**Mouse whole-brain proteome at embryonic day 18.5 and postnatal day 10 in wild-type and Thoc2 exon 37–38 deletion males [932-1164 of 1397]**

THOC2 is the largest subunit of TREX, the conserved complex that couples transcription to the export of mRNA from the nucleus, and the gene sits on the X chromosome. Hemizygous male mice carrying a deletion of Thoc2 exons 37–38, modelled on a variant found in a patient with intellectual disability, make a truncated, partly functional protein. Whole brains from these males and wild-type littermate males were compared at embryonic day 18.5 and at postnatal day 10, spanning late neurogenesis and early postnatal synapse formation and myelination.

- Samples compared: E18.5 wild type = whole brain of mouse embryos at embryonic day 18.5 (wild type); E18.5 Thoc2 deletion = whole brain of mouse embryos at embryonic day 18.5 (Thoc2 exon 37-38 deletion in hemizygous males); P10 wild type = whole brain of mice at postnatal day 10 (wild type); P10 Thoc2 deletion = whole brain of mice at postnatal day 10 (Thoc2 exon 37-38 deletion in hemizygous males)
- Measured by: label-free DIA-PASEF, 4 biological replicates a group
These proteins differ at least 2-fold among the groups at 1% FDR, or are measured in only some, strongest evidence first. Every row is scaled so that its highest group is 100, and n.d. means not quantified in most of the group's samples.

| gene name | protein | E18.5 wild type | E18.5 Thoc2 deletion | P10 wild type | P10 Thoc2 deletion |
| --- | --- | --- | --- | --- | --- |
| Hnrnpc | Heterogeneous nuclear ribonucleoproteins C1/C2 | 81 | 100 | 37 | 37 |
| Letm1 | Mitochondrial proton/calcium exchanger protein | 40 | 40 | 99 | 100 |
| Arhgap26 | Rho GTPase-activating protein 26 | 28 | n.d. | 100 | 92 |
| Septin5 | Septin-5 | 39 | 36 | 97 | 100 |
| Dnajb2 | DnaJ homolog subfamily B member 2 | 26 | 46 | 83 | 100 |
| Atp8a1 | Phospholipid-transporting ATPase IA | 32 | 43 | 100 | 96 |
| Syngr3 | Synaptogyrin-3 | 43 | 21 | 100 | 84 |
| Gad1 | Glutamate decarboxylase 1 | 28 | 31 | 100 | 91 |
| U2surp | U2 snRNP-associated SURP motif-containing protein | 68 | 100 | 31 | 28 |
| Stxbp5 | Syntaxin-binding protein 5 | 59 | 22 | 77 | 100 |
| Prmt5 | Protein arginine N-methyltransferase 5 | 100 | 66 | 38 | 31 |
| Rftn2 | Raftlin-2 | n.d. | 100 | 26 | 33 |
| Aldh6a1 | Methylmalonate-semialdehyde/malonate-semialdehyde dehydrogenase [acylating], mitochondrial | 33 | 36 | 100 | 82 |
| Abhd17b | Alpha/beta hydrolase domain-containing protein 17B | 19 | 26 | 100 | 94 |
| Armc10 | Armadillo repeat-containing protein 10 | 100 | 99 | 41 | 40 |
| Hnrnpd | Heterogeneous nuclear ribonucleoprotein D0 | 92 | 100 | 39 | 45 |
| Grid2 | Glutamate receptor ionotropic, delta-2 | 21 | n.d. | 91 | 100 |
| Pgm2l1 | Glucose 1,6-bisphosphate synthase | 50 | 38 | 100 | 92 |
| Pi4ka | Phosphatidylinositol 4-kinase alpha | 45 | 29 | 96 | 100 |
| Phb2 | Prohibitin-2 | 42 | 52 | 89 | 100 |
| Pfkl | ATP-dependent 6-phosphofructokinase, liver type | 38 | 44 | 88 | 100 |
| Smap | Small acidic protein | 100 | 99 | 31 | 31 |
| Ik | Protein Red | 100 | 86 | 29 | 36 |
| Cct7 | T-complex protein 1 subunit eta | 100 | 84 | 44 | 42 |
| Rnf214 | RING finger protein 214 | 100 | 68 | 46 | 32 |
| Rtn3 | Reticulon-3 | 27 | 48 | 100 | 93 |
| Flot1 | Flotillin-1 | 31 | 35 | 100 | 95 |
| Ndufa13 | NADH dehydrogenase [ubiquinone] 1 alpha subcomplex subunit 13 | 37 | 53 | 87 | 100 |
| Naa35 | N-alpha-acetyltransferase 35, NatC auxiliary subunit | 46 | 100 | 23 | 29 |
| Agk | Acylglycerol kinase, mitochondrial | 41 | 37 | 100 | 97 |
| Lbr | Delta(14)-sterol reductase LBR | 84 | 100 | 24 | 24 |
| Eif2b2 | Translation initiation factor eIF2B subunit beta | 100 | 74 | 35 | 29 |
| Acot7 | Cytosolic acyl coenzyme A thioester hydrolase | 46 | 47 | 100 | 95 |
| Sdha | Succinate dehydrogenase [ubiquinone] flavoprotein subunit, mitochondrial | 39 | 48 | 100 | 90 |
| Ppm1g | Protein phosphatase 1G | 100 | 85 | 31 | 36 |
| Npl | N-acetylneuraminate lyase | 100 | 65 | 25 | 26 |
| Cyfip1 | Cytoplasmic FMR1-interacting protein 1 | 41 | 46 | 94 | 100 |
| H1-1 | Histone H1.1 | 100 | 93 | 30 | 28 |
| Tubb3 | Tubulin beta-3 chain | 100 | 100 | 47 | 49 |
| Micu1 | Calcium uptake protein 1, mitochondrial | 31 | 27 | 100 | 98 |
| Itm2c | Integral membrane protein 2C | n.d. | 28 | 83 | 100 |
| Zc3h15 | Zinc finger CCCH domain-containing protein 15 | 73 | 100 | 29 | 34 |
| Znf638 | Zinc finger protein 638 | 84 | 100 | 36 | 32 |
| Nudt16 | U8 snoRNA-decapping enzyme | 34 | n.d. | 100 | 90 |
| Paip1 | Polyadenylate-binding protein-interacting protein 1 | 98 | 100 | 35 | 49 |
| Rps20 | Small ribosomal subunit protein uS10 | 100 | 68 | 29 | 32 |
| Plcxd3 | PI-PLC X domain-containing protein 3 | 26 | 44 | 69 | 100 |
| Rimbp2 | RIMS-binding protein 2 | 26 | n.d. | 94 | 100 |
| Caskin1 | Caskin-1 | 36 | 35 | 100 | 73 |
| Bcas2 | Pre-mRNA-splicing factor SPF27 | 48 | 100 | 26 | 37 |
| Actr1b | Beta-centractin | 33 | 53 | 100 | 94 |
| Dgke | Diacylglycerol kinase epsilon | 100 | 27 | 70 | 55 |
| Sae1 | SUMO-activating enzyme subunit 1 | 75 | 100 | 38 | 37 |
| Rps15a | Small ribosomal subunit protein uS8 | 82 | 100 | 24 | 24 |
| Nsmf | NMDA receptor synaptonuclear signaling and neuronal migration factor | 20 | n.d. | 74 | 100 |
| Cacna2d1 | Voltage-dependent calcium channel subunit alpha-2/delta-1 | 43 | 41 | 95 | 100 |
| Timmdc1 | Complex I assembly factor TIMMDC1, mitochondrial | 100 | 76 | 44 | 30 |
| Gcdh | Glutaryl-CoA dehydrogenase, mitochondrial | 38 | 24 | 96 | 100 |
| Fdxr | NADPH:adrenodoxin oxidoreductase, mitochondrial | 53 | 19 | 100 | 57 |
| Pacs2 | Phosphofurin acidic cluster sorting protein 2 | 100 | 23 | 44 | 62 |
| Lrrc4b | Leucine-rich repeat-containing protein 4B | 100 | 56 | 35 | 30 |
| Dmd | Dystrophin | 100 | 87 | 29 | 34 |
| Prpf8 | Pre-mRNA-processing-splicing factor 8 | 88 | 100 | 42 | 43 |
| Sik3 | Serine/threonine-protein kinase SIK3 | 37 | 24 | 100 | 83 |
| Prpf19 | Pre-mRNA-processing factor 19 | 100 | 91 | 39 | 38 |
| Lss | Lanosterol synthase | 100 | 76 | 32 | 33 |
| Cct6a | T-complex protein 1 subunit zeta | 88 | 100 | 41 | 38 |
| Smu1 | WD40 repeat-containing protein SMU1 | 67 | 100 | 27 | 35 |
| Myo1d | Unconventional myosin-Id | 26 | 100 | 79 | 82 |
| Morf4l1 | Mortality factor 4-like protein 1 | 100 | 57 | 33 | 26 |
| Scpep1 | Retinoid-inducible serine carboxypeptidase | 100 | 70 | 23 | 29 |
| Ndufb4 | NADH dehydrogenase [ubiquinone] 1 beta subcomplex subunit 4 | 32 | 26 | 100 | 85 |
| Dtymk | Thymidylate kinase | 27 | 79 | 75 | 100 |
| Lzic | Protein LZIC | 99 | 100 | 33 | 34 |
| Cryab | Alpha-crystallin B chain | n.d. | n.d. | 25 | 100 |
| Diras1 | GTP-binding protein Di-Ras1 | 57 | 35 | 100 | 88 |
| Dhcr7 | 7-dehydrocholesterol reductase | 100 | 39 | 29 | 31 |
| Bag1 | BAG family molecular chaperone regulator 1 | 87 | 100 | 33 | 28 |
| Mpp1 | 55 kDa erythrocyte membrane protein | 27 | 44 | 95 | 100 |
| Dlgap4 | Disks large-associated protein 4 | 51 | 100 | 32 | 25 |
| Eif3a | Eukaryotic translation initiation factor 3 subunit A | 100 | 81 | 46 | 42 |
| Rps4x | Small ribosomal subunit protein eS4 | 79 | 100 | 42 | 39 |
| Fyttd1 | UAP56-interacting factor | 100 | 61 | 23 | 37 |
| Txn2 | Thioredoxin, mitochondrial | n.d. | 33 | 80 | 100 |
| Sf3a3 | Splicing factor 3A subunit 3 | 96 | 100 | 40 | 42 |
| Smndc1 | Survival of motor neuron-related-splicing factor 30 | 99 | 100 | 37 | 37 |
| Prkci | Protein kinase C iota type | 100 | 77 | 24 | 32 |
| Chl1 | Neural cell adhesion molecule L1-like protein | 100 | 91 | 40 | 45 |
| Elavl1 | ELAV-like protein 1 | 100 | 84 | 43 | 42 |
| Dnmt3a | DNA (cytosine-5)-methyltransferase 3A | 96 | 100 | 29 | 35 |
| Pitpnm2 | Membrane-associated phosphatidylinositol transfer protein 2 | 45 | 29 | 100 | 98 |
| Glo1 | Lactoylglutathione lyase | 50 | 45 | 100 | 93 |
| Tcof1 | Treacle protein | 38 | 100 | 24 | 32 |
| Spin1 | Spindlin-1 | 100 | 27 | 46 | 48 |
| Add3 | Gamma-adducin | 41 | 40 | 96 | 100 |
| Plxnb2 | Plexin-B2 | 77 | 100 | 36 | 43 |
| Ptpn5 | Tyrosine-protein phosphatase non-receptor type 5 | 28 | n.d. | 100 | 86 |
| Sub1 | Activated RNA polymerase II transcriptional coactivator p15 | 100 | 93 | 44 | 49 |
| Pfdn2 | Prefoldin subunit 2 | 100 | 74 | 37 | 43 |
| Api5 | Apoptosis inhibitor 5 | 91 | 100 | 44 | 54 |
| Rbbp4 | Histone-binding protein RBBP4 | 68 | 100 | 24 | 31 |
| Sarnp | SAP domain-containing ribonucleoprotein | 66 | 100 | 23 | 29 |
| Apoa4 | Apolipoprotein A-IV | 100 | 96 | 41 | 29 |
| Rprd1b | Regulation of nuclear pre-mRNA domain-containing protein 1B | 100 | 80 | 33 | 31 |
| Ndufb10 | NADH dehydrogenase [ubiquinone] 1 beta subcomplex subunit 10 | 38 | 46 | 100 | 97 |
| Rab35 | Ras-related protein Rab-35 | 29 | 88 | 79 | 100 |
| Strip1 | Striatin-interacting protein 1 | 62 | 100 | 32 | 29 |
| Rps24 | Small ribosomal subunit protein eS24 | 61 | 100 | 40 | 42 |
| Ubfd1 | Ubiquitin domain-containing protein UBFD1 | 100 | 100 | 39 | 40 |
| Camkk2 | Calcium/calmodulin-dependent protein kinase kinase 2 | 32 | 50 | 87 | 100 |
| Rbp1 | Retinol-binding protein 1 | 64 | 100 | 29 | 32 |
| Gpx4 | Phospholipid hydroperoxide glutathione peroxidase GPX4 | 35 | 40 | 100 | 98 |
| Gss | Glutathione synthetase | 29 | 49 | 100 | 91 |
| Tubb5 | Tubulin beta-5 chain | 100 | 97 | 41 | 42 |
| Clasp1 | CLIP-associating protein 1 | 100 | 98 | 47 | 37 |
| Grm7 | Metabotropic glutamate receptor 7 | 39 | 23 | 65 | 100 |
| Coro2a | Coronin-2A | 25 | n.d. | 81 | 100 |
| Tcea1 | Transcription elongation factor A protein 1 | 100 | 85 | 31 | 37 |
| Acadvl | Very long-chain specific acyl-CoA dehydrogenase, mitochondrial | 47 | 28 | 99 | 100 |
| Plppr4 | Phospholipid phosphatase-related protein type 4 | 70 | 26 | 94 | 100 |
| Myg1 | MYG1 exonuclease | 84 | 100 | 37 | 37 |
| Fut8 | Alpha-(1,6)-fucosyltransferase | 100 | n.d. | 23 | 27 |
| Adprh | ADP-ribosylhydrolase ARH1 | 100 | 94 | 48 | 35 |
| Ndufa8 | NADH dehydrogenase [ubiquinone] 1 alpha subcomplex subunit 8 | 41 | 27 | 100 | 87 |
| Cnn3 | Calponin-3 | 100 | 96 | 41 | 41 |
| Atp6v0c | V-type proton ATPase 16 kDa proteolipid subunit c | 40 | 26 | 88 | 100 |
| Extl3 | Exostosin-like 3 | 36 | 100 | 23 | 46 |
| Gnal | Guanine nucleotide-binding protein G(olf) subunit alpha | 32 | 29 | 95 | 100 |
| Gabrb3 | Gamma-aminobutyric acid receptor subunit beta-3 | 31 | 57 | 100 | 96 |
| Acot9 | Acyl-coenzyme A thioesterase 9, mitochondrial | 46 | 37 | 100 | 99 |
| Rangap1 | Ran GTPase-activating protein 1 | 100 | 88 | 44 | 38 |
| Sgsm1 | Small G protein signaling modulator 1 | 36 | 25 | 100 | 79 |
| Msto1 | Protein misato homolog 1 | 100 | 53 | 51 | 30 |
| Eif4g2 | Eukaryotic translation initiation factor 4 gamma 2 | 100 | 95 | 45 | 46 |
| Pfdn5 | Prefoldin subunit 5 | 100 | 74 | 40 | 40 |
| Snrnp200 | U5 small nuclear ribonucleoprotein 200 kDa helicase | 100 | 91 | 44 | 44 |
| Dpp10 | Inactive dipeptidyl peptidase 10 | 24 | 28 | 68 | 100 |
| Faf1 | FAS-associated factor 1 | 79 | 100 | 30 | 31 |
| Clybl | Citramalyl-CoA lyase, mitochondrial | 27 | n.d. | 87 | 100 |
| Hnrnpf | Heterogeneous nuclear ribonucleoprotein F | 83 | 100 | 32 | 42 |
| Nrcam | Neuronal cell adhesion molecule | 42 | 41 | 100 | 92 |
| Negr1 | Neuronal growth regulator 1 | 49 | 39 | 100 | 92 |
| Ipo5 | Importin-5 | 100 | 85 | 43 | 45 |
| Rps28 | Small ribosomal subunit protein eS28 | 87 | 100 | 44 | 38 |
| Tuba8 | Tubulin alpha-8 chain | n.d. | n.d. | 51 | 100 |
| Ces1c | Carboxylesterase 1C | 31 | n.d. | 100 | 100 |
| Uba1 | Ubiquitin-like modifier-activating enzyme 1 | 100 | 86 | 48 | 46 |
| Ank2 | Ankyrin-2 | 50 | 42 | 100 | 94 |
| Psmb2 | Proteasome subunit beta type-2 | 100 | 94 | 45 | 37 |
| Timm44 | Mitochondrial import inner membrane translocase subunit TIM44 | 47 | 35 | 100 | 84 |
| Pabpn1 | Polyadenylate-binding protein 2 | 91 | 100 | 31 | 70 |
| Pin1 | Peptidyl-prolyl cis-trans isomerase NIMA-interacting 1 | 32 | 43 | 100 | 94 |
| Sf3b1 | Splicing factor 3B subunit 1 | 97 | 100 | 44 | 44 |
| Gng2 | Guanine nucleotide-binding protein G(I)/G(S)/G(O) subunit gamma-2 | 100 | 82 | 41 | 35 |
| Niban2 | Protein Niban 2 | 99 | 100 | 32 | 35 |
| Rps9 | Small ribosomal subunit protein uS4 | 100 | 97 | 38 | 35 |
| Myo5a | Unconventional myosin-Va | 56 | 49 | 97 | 100 |
| Eipr1 | EARP and GARP complex-interacting protein 1 | 100 | 58 | 25 | 27 |
| Prp4k | Serine/threonine-protein kinase PRP4 homolog | 84 | 100 | 32 | 34 |
| Ndufa3 | NADH dehydrogenase [ubiquinone] 1 alpha subcomplex subunit 3 | 27 | 36 | 100 | 70 |
| Carm1 | Histone-arginine methyltransferase CARM1 | 83 | 100 | 36 | 26 |
| Mcm3 | DNA replication licensing factor MCM3 | 57 | 100 | n.d. | 28 |
| Rpl36 | Large ribosomal subunit protein eL36 | 100 | 65 | 31 | 25 |
| Galnt2 | Polypeptide N-acetylgalactosaminyltransferase 2 | 52 | 100 | 30 | 25 |
| Snrnp40 | U5 small nuclear ribonucleoprotein 40 kDa protein | 48 | 100 | 31 | 38 |
| Fnbp1l | Formin-binding protein 1-like | 80 | 100 | 38 | 35 |
| Hint3 | Adenosine 5'-monophosphoramidase HINT3 | 28 | n.d. | 90 | 100 |
| Cd82 | CD82 antigen | 32 | n.d. | 100 | 80 |
| Vdac3 | Non-selective voltage-gated ion channel VDAC3 | 38 | 38 | 100 | 97 |
| Rbbp7 | Histone-binding protein RBBP7 | 79 | 100 | 36 | 41 |
| Trim32 | E3 ubiquitin-protein ligase TRIM32 | 76 | 35 | 80 | 100 |
| Nherf1 | Na(+)/H(+) exchange regulatory cofactor NHE-RF1 | 36 | 54 | 100 | 96 |
| Ppp5c | Serine/threonine-protein phosphatase 5 | 33 | 46 | 76 | 100 |
| Rps23 | Small ribosomal subunit protein uS12 | 100 | 79 | 31 | 53 |
| Numa1 | Nuclear mitotic apparatus protein 1 | 85 | 100 | 35 | 37 |
| Lbh | Protein LBH | 100 | 98 | 33 | 26 |
| Smc3 | Structural maintenance of chromosomes protein 3 | 86 | 100 | 37 | 29 |
| Pa2g4 | Proliferation-associated protein 2G4 | 76 | 100 | 48 | 40 |
| Fbll1 | RNA 2'-O-methyltransferase FBLL1 | 85 | 100 | 33 | 50 |
| Samm50 | Sorting and assembly machinery component 50 homolog | 42 | 52 | 98 | 100 |
| Ccar2 | Cell cycle and apoptosis regulator protein 2 | 88 | 100 | 44 | 48 |
| Pdxk | Pyridoxal kinase | 36 | 41 | 100 | 90 |
| Numbl | Numb-like protein | 39 | 48 | 100 | 94 |
| Rhog | Rho-related GTP-binding protein RhoG | 37 | n.d. | 100 | 97 |
| Ddx6 | Probable ATP-dependent RNA helicase DDX6 | 100 | 88 | 42 | 46 |
| Eef1e1 | Eukaryotic translation elongation factor 1 epsilon-1 | 60 | 100 | 33 | 37 |
| Immt | MICOS complex subunit Mic60 | 48 | 39 | 100 | 93 |
| Endod1 | Endonuclease domain-containing 1 protein | 31 | 31 | 100 | 93 |
| Astn1 | Astrotactin-1 | 38 | 41 | 100 | 94 |
| Ufm1 | Ubiquitin-fold modifier 1 | 100 | 68 | 34 | 29 |
| Scai | Protein SCAI | 45 | 32 | 92 | 100 |
| Arl8b | ADP-ribosylation factor-like protein 8B | 27 | 63 | 88 | 100 |
| Prkcb | Protein kinase C beta type | 38 | 28 | 87 | 100 |
| Coro7 | Coronin-7 | 70 | 33 | 100 | 86 |
| Llgl1 | Lethal(2) giant larvae protein homolog 1 | 34 | 42 | 80 | 100 |
| Cpsf7 | Cleavage and polyadenylation specificity factor subunit 7 | 62 | 100 | 30 | 35 |
| Chchd3 | MICOS complex subunit Mic19 | 45 | 45 | 100 | 97 |
| Arl15 | ADP-ribosylation factor-like protein 15 | 100 | 37 | 26 | 29 |
| Nacad | NAC-alpha domain-containing protein 1 | 100 | 99 | 38 | 30 |
| Ak2 | Adenylate kinase 2, mitochondrial | 91 | 100 | 54 | 39 |
| Aldh1b1 | Aldehyde dehydrogenase X, mitochondrial | 34 | 38 | 100 | 84 |
| Sgta | Small glutamine-rich tetratricopeptide repeat-containing protein alpha | 84 | 100 | 47 | 43 |
| Galk1 | Galactokinase | 100 | 76 | 46 | 39 |
| Ddx50 | ATP-dependent RNA helicase DDX50 | 86 | 90 | 30 | 100 |
| Rbbp9 | Serine hydrolase RBBP9 | 34 | n.d. | 88 | 100 |
| Rps14 | Small ribosomal subunit protein uS11 | 90 | 100 | 51 | 37 |
| Cfl2 | Cofilin-2 | 75 | 100 | 44 | 40 |
| Ndufs8 | NADH dehydrogenase [ubiquinone] iron-sulfur protein 8, mitochondrial | 41 | 31 | 100 | 98 |
| Eif3k | Eukaryotic translation initiation factor 3 subunit K | 78 | 100 | 42 | 37 |
| Ppil1 | Peptidyl-prolyl cis-trans isomerase-like 1 | 100 | 92 | 32 | 39 |
| Nop58 | Nucleolar protein 58 | 79 | 100 | 41 | 43 |
| Tln2 | Talin-2 | 47 | 46 | 96 | 100 |
| Prkcsh | Glucosidase 2 subunit beta | 72 | 100 | 44 | 36 |
| Rps6ka1 | Ribosomal protein S6 kinase alpha-1 | 53 | 30 | 100 | 94 |
| Arvcf | Splicing regulator ARVCF | 84 | 100 | 41 | 55 |
| Rab3b | Ras-related protein Rab-3B | 29 | 56 | 85 | 100 |
| Inpp5a | Inositol polyphosphate-5-phosphatase A | 33 | 27 | 56 | 100 |
| Mtnd4 | NADH-ubiquinone oxidoreductase chain 4 | 37 | 100 | 47 | 34 |
| Eml4 | Echinoderm microtubule-associated protein-like 4 | 99 | 100 | 38 | 42 |
| Cad | Multifunctional protein CAD | 90 | 100 | 33 | 33 |
| Tfrc | Transferrin receptor protein 1 | 37 | 38 | 100 | 85 |
| Gtf2i | General transcription factor II-I | 100 | 90 | 41 | 42 |
| Caprin1 | Caprin-1 | 89 | 100 | 44 | 45 |
| Rbm8a | RNA-binding protein 8A | 73 | 100 | 28 | 34 |
| Adk | Adenosine kinase | 34 | 39 | 100 | 73 |
| Gfpt1 | Glutamine--fructose-6-phosphate aminotransferase [isomerizing] 1 | 53 | 100 | 36 | 36 |
| Wdr37 | WD repeat-containing protein 37 | 41 | 51 | 92 | 100 |
| Ppp1r9b | Neurabin-2 | 58 | 44 | 100 | 89 |
| Pygb | Glycogen phosphorylase, brain form | 47 | 48 | 100 | 99 |
| Spta1 | Spectrin alpha chain, erythrocytic 1 | 35 | 35 | 91 | 100 |
| Acsl5 | Long-chain-fatty-acid--CoA ligase 5 | n.d. | 32 | 97 | 100 |
| Gde1 | Glycerophosphodiester phosphodiesterase 1 | 33 | n.d. | 100 | 85 |
| Ank3 | Ankyrin-3 | 37 | 30 | 93 | 100 |